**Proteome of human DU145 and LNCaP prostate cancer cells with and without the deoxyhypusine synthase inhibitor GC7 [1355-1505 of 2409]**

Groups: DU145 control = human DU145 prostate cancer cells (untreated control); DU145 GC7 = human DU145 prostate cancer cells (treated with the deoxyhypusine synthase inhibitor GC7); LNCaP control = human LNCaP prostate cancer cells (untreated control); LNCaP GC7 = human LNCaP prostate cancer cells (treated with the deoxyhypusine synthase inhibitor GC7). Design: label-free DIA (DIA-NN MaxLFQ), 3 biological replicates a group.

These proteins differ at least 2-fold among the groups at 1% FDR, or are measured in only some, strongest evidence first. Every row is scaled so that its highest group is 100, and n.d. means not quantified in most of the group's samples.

Symbol	Name	DU145 control	DU145 GC7	LNCaP control	LNCaP GC7
MPZL1	Myelin protein zero-like protein 1	87	100	40	34
WDR20	WD repeat-containing protein 20	100	85	29	46
NDUFS7	NADH dehydrogenase [ubiquinone] iron-sulfur protein 7, mitochondrial	66	24	100	71
SCO2	Protein SCO2 homolog, mitochondrial	49	35	92	100
ITPR3	Inositol 1,4,5-trisphosphate-gated calcium channel ITPR3	91	100	41	41
BCAP31	B-cell receptor-associated protein 31	43	52	100	99
NT5DC1	5'-nucleotidase domain-containing protein 1	46	50	98	100
CMAS	N-acylneuraminate cytidylyltransferase	43	54	86	100
TMEM9	Proton-transporting V-type ATPase complex assembly regulator TMEM9	47	26	91	100
ATP5MF	ATP synthase F(0) complex subunit f, mitochondrial	47	37	100	89
GNB1L	Guanine nucleotide-binding protein subunit beta-like protein 1	33	33	100	97
NADSYN1	Glutamine-dependent NAD(+) synthetase	27	34	100	95
DTNBP1	Dysbindin	100	98	38	39
ATAD2	ATPase family AAA domain-containing protein 2	40	22	100	73
CDK16	Cyclin-dependent kinase 16	28	44	100	89
DCP1A	mRNA-decapping enzyme 1A	38	43	95	100
ALG13	UDP-N-acetylglucosamine transferase subunit ALG13	35	28	76	100
BPGM	Bisphosphoglycerate mutase	88	100	39	41
NUDT3	Diphosphoinositol polyphosphate phosphohydrolase 1	98	100	47	44
LYAR	Cell growth-regulating nucleolar protein	87	100	44	50
TMUB1	Transmembrane and ubiquitin-like domain-containing protein 1	95	100	36	34
AGPAT5	1-acyl-sn-glycerol-3-phosphate acyltransferase epsilon	98	100	47	48
TBCEL	Tubulin-specific chaperone cofactor E-like protein	35	34	84	100
SRPRB	Signal recognition particle receptor subunit beta	46	48	100	91
STT3B	Dolichyl-diphosphooligosaccharide--protein glycosyltransferase subunit STT3B	82	100	37	41
RGS3	Regulator of G-protein signaling 3	35	26	70	100
CYB5R1	NADH-cytochrome b5 reductase 1	44	51	94	100
ATL2	Atlastin-2	93	100	48	44
MRPL24	Large ribosomal subunit protein uL24m	28	14	100	22
MALT1	Mucosa-associated lymphoid tissue lymphoma translocation protein 1	38	35	100	95
BCL2L1	Bcl-2-like protein 1	96	100	38	39
PTPRM	Receptor-type tyrosine-protein phosphatase mu	69	100	44	30
BTD	Biotinidase	31	58	100	100
OAS3	2'-5'-oligoadenylate synthase 3	86	100	41	41
ARL2	ADP-ribosylation factor-like protein 2	50	46	100	97
FPGS	Folylpolyglutamate synthase, mitochondrial	34	31	100	92
VPS25	Vacuolar protein-sorting-associated protein 25	100	83	33	41
EVPL	Envoplakin	100	67	38	32
CALCOCO1	Calcium-binding and coiled-coil domain-containing protein 1	100	94	16	22
MTMR9	Myotubularin-related protein 9	44	42	97	100
PDPR	Pyruvate dehydrogenase phosphatase regulatory subunit, mitochondrial	100	97	54	43
CALCOCO2	Calcium-binding and coiled-coil domain-containing protein 2	90	100	40	45
AK2	Adenylate kinase 2, mitochondrial	47	51	97	100
DNMT1	DNA (cytosine-5)-methyltransferase 1	100	90	51	44
AP1M1	AP-1 complex subunit mu-1	94	100	50	49
HMGCL	Hydroxymethylglutaryl-CoA lyase, mitochondrial	44	41	97	100
RAB11FIP1	Rab11 family-interacting protein 1	98	100	49	46
MRPL17	Large ribosomal subunit protein bL17m	52	n.d.	100	26
CPEB4	Cytoplasmic polyadenylation element-binding protein 4	50	33	81	100
BCKDHB	2-oxoisovalerate dehydrogenase subunit beta, mitochondrial	61	27	100	74
LIMA1	LIM domain and actin-binding protein 1	91	100	43	42
GPRASP2	G-protein coupled receptor-associated sorting protein 2	33	32	100	97
NDUFB3	NADH dehydrogenase [ubiquinone] 1 beta subcomplex subunit 3	53	38	100	79
PALS2	Protein PALS2	100	97	47	48
ASL	Argininosuccinate lyase	84	100	42	47
MRPL48	Large ribosomal subunit protein mL48	50	n.d.	100	34
TRMT6	tRNA (adenine(58)-N(1))-methyltransferase non-catalytic subunit TRM6	89	100	40	40
LARP7	La-related protein 7	45	52	97	100
NHERF1	Na(+)/H(+) exchange regulatory cofactor NHE-RF1	51	45	100	97
NACC1	Nucleus accumbens-associated protein 1	50	46	100	95
YAF2	YY1-associated factor 2	100	100	29	34
NARS2	Asparaginyl-tRNA synthetase	55	46	96	100
GFUS	GDP-L-fucose synthase	52	47	100	99
CIRBP	Cold-inducible RNA-binding protein	39	41	83	100
MRPS25	Small ribosomal subunit protein mS25	65	26	100	55
PYCR2	Pyrroline-5-carboxylate reductase 2	46	47	100	98
ZHX2	Zinc fingers and homeoboxes protein 2	25	44	100	80
CRTC1	CREB-regulated transcription coactivator 1	33	22	96	100
PDCD10	Programmed cell death protein 10	97	100	48	52
GSTZ1	Maleylacetoacetate isomerase	34	40	97	100
PTMS	Parathymosin	33	18	62	100
EIF4G3	Eukaryotic translation initiation factor 4 gamma 3	38	39	94	100
COQ9	Ubiquinone biosynthesis protein COQ9, mitochondrial	75	32	100	80
PLPP3	Phospholipid phosphatase 3	48	100	n.d.	22
SGPL1	Sphingosine-1-phosphate lyase 1	78	100	46	50
ATP5F1C	ATP synthase F(1) complex subunit gamma, mitochondrial	54	43	96	100
NDUFA5	NADH dehydrogenase [ubiquinone] 1 alpha subcomplex subunit 5	70	32	100	72
DNM1L	Dynamin-1-like protein	49	53	100	96
CCND1	G1/S-specific cyclin-D1	41	23	100	58
RNF126	E3 ubiquitin-protein ligase RNF126	39	39	97	100
CMTR2	Cap-specific mRNA (nucleoside-2'-O-)-methyltransferase 2	97	100	26	32
ARPC5	Actin-related protein 2/3 complex subunit 5	100	100	38	41
CYB5R3	NADH-cytochrome b5 reductase 3	85	100	48	48
VPS4B	Vacuolar protein sorting-associated protein 4B	57	47	95	100
MFN2	Mitofusin-2	48	43	100	86
UBE2M	NEDD8-conjugating enzyme Ubc12	48	54	96	100
RALA	Ras-related protein Ral-A	42	46	100	99
OGDH	2-oxoglutarate dehydrogenase complex component E1	50	43	100	84
NDUFA10	NADH dehydrogenase [ubiquinone] 1 alpha subcomplex subunit 10, mitochondrial	57	40	100	79
PRKAR2A	cAMP-dependent protein kinase type II-alpha regulatory subunit	44	50	92	100
GTPBP1	GTP-binding protein 1	44	49	98	100
IGSF8	Immunoglobulin superfamily member 8	42	40	98	100
IPO8	Importin-8	45	41	100	99
TM9SF1	Transmembrane 9 superfamily member 1	44	46	100	100
EPN3	Epsin-3	50	100	30	38
SGTB	Small glutamine-rich tetratricopeptide repeat-containing protein beta	86	100	34	37
ARK2N	Protein ARK2N	26	34	73	100
CWF19L1	CWF19-like protein 1	91	100	42	45
CPSF3	Cleavage and polyadenylation specificity factor subunit 3	100	100	50	50
MAPKAP1	Target of rapamycin complex 2 subunit MAPKAP1	100	72	25	n.d.
FBXW9	F-box/WD repeat-containing protein 9	n.d.	25	100	95
TXNDC12	Thioredoxin domain-containing protein 12	100	100	47	47
DNAAF10	Dynein axonemal assembly factor 10	100	99	40	40
LUC7L	Putative RNA-binding protein Luc7-like 1	95	100	44	43
GLRX3	Glutaredoxin-3	95	100	51	49
INSR	Insulin receptor	36	40	100	99
AP1B1	AP-1 complex subunit beta-1	49	56	100	96
LEMD2	LEM domain-containing protein 2	80	100	43	50
MLF2	Myeloid leukemia factor 2	63	31	100	99
PDZD8	PDZ domain-containing protein 8	100	97	39	43
LCLAT1	Lysocardiolipin acyltransferase 1	93	100	44	47
SPIN1	Spindlin-1	83	100	35	30
DCAF13	DDB1- and CUL4-associated factor 13	89	100	36	36
VEZT	Vezatin	87	100	39	35
EPN1	Epsin-1	37	40	94	100
PAIP1	Polyadenylate-binding protein-interacting protein 1	91	100	50	51
RALY	RNA-binding protein Raly	45	48	97	100
ZMYM4	Zinc finger MYM-type protein 4	47	41	100	81
DDAH1	N(G),N(G)-dimethylarginine dimethylaminohydrolase 1	42	49	85	100
STK38L	Serine/threonine-protein kinase 38-like	31	33	100	96
TKT	Transketolase	93	100	50	50
RBBP9	Serine hydrolase RBBP9	37	40	83	100
ATP5PB	ATP synthase peripheral stalk subunit b, mitochondrial	57	43	100	94
IDH3B	Isocitrate dehydrogenase [NAD] subunit beta, mitochondrial	87	31	100	89
PLEKHF2	Pleckstrin homology domain-containing family F member 2	93	100	35	36
UBL4A	Ubiquitin-like protein 4A	45	47	100	95
MTMR6	Phosphatidylinositol-3,5-bisphosphate 3-phosphatase MTMR6	45	48	100	96
PPP1R3D	Protein phosphatase 1 regulatory subunit 3D	32	32	94	100
GCLM	Glutamate--cysteine ligase regulatory subunit	100	96	48	52
FAM120B	Constitutive coactivator of peroxisome proliferator-activated receptor gamma	47	38	100	94
UBXN6	UBX domain-containing protein 6	47	51	91	100
KIAA1217	Sickle tail protein homolog	43	40	100	100
H6PD	GDH/6PGL endoplasmic bifunctional protein	41	45	91	100
NDUFS8	NADH dehydrogenase [ubiquinone] iron-sulfur protein 8, mitochondrial	70	32	100	70
MRM3	rRNA methyltransferase 3, mitochondrial	49	35	100	70
UHRF2	E3 ubiquitin-protein ligase UHRF2	98	100	47	43
PPCS	Phosphopantothenate--cysteine ligase	44	52	98	100
KIF13B	Kinesin-like protein KIF13B	100	99	39	45
CWC22	Pre-mRNA-splicing factor CWC22 homolog	87	100	47	43
NR3C1	Glucocorticoid receptor	90	100	37	n.d.
PICK1	PRKCA-binding protein	27	34	100	90
PLEKHA5	Pleckstrin homology domain-containing family A member 5	53	38	100	96
PSAP	Prosaposin	76	100	46	48
PTK2	Focal adhesion kinase 1	100	99	45	48
MCM10	Protein MCM10 homolog	100	41	25	n.d.
PHB2	Prohibitin-2	50	52	91	100
MCU	Calcium uniporter protein, mitochondrial	100	82	41	44
WDR26	WD repeat-containing protein 26	96	100	46	48
MTIF2	Translation initiation factor IF-2, mitochondrial	100	25	78	44
BNIP3	BCL2/adenovirus E1B 19 kDa protein-interacting protein 3	42	28	100	77
RAB3IP	Rab-3A-interacting protein	79	100	30	56